Toxoplasma gondii bradyzoite cysts and tachyzoites from human myotubes and fibroblasts: positive-mode HILIC metabolite profile

Toxoplasma gondii tachyzoites replicate rapidly, while bradyzoites are a dormant stage enclosed in tissue cysts that cause chronic, drug-tolerant infection. Cysts were matured for 28 days in human KD3 myotubes and purified on magnetic beads carrying the cyst-wall-binding lectin DBA. For comparison, tachyzoites were grown for 48 h in either myotubes or human fibroblasts and isolated by needle passage and filtration. Extracts were analysed by hydrophilic-interaction LC-MS in positive ion mode.

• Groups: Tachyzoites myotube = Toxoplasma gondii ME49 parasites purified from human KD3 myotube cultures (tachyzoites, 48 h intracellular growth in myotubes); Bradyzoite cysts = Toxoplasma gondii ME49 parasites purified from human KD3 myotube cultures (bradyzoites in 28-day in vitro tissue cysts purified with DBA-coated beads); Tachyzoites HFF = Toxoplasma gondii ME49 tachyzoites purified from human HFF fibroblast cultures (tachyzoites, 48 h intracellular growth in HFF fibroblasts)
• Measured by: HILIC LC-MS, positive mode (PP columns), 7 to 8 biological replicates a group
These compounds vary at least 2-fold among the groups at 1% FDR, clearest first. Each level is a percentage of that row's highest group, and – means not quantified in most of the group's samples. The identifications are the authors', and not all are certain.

• Acetylcholine; Tachyzoites myotube = 88, Bradyzoite cysts = 12, Tachyzoites HFF = 100
• Taurine; Tachyzoites myotube = 100, Bradyzoite cysts = 14, Tachyzoites HFF = 29
• Proline; Tachyzoites myotube = 15, Bradyzoite cysts = 96, Tachyzoites HFF = 100
• Creatine; Tachyzoites myotube = 100, Bradyzoite cysts = 23, Tachyzoites HFF = 51
• Alanine; Tachyzoites myotube = 14, Bradyzoite cysts = 96, Tachyzoites HFF = 100
• Valine; Tachyzoites myotube = 22, Bradyzoite cysts = 91, Tachyzoites HFF = 100
• Carnitine; Tachyzoites myotube = 91, Bradyzoite cysts = 100, Tachyzoites HFF = 31
• Acetylcarnitine; Tachyzoites myotube = 100, Bradyzoite cysts = 59, Tachyzoites HFF = 45

Proline, alanine and valine are high in cysts and in fibroblast-grown tachyzoites but low in myotube-grown tachyzoites. Taurine and creatine peak in tachyzoites from myotubes and are lowest in cysts. Creatine and taurine are abundant in muscle cells, so carry-over of host metabolites may contribute, and cysts were cultured in a different medium from tachyzoites. The replicates in each group come from two independent experiments with about four replicates each.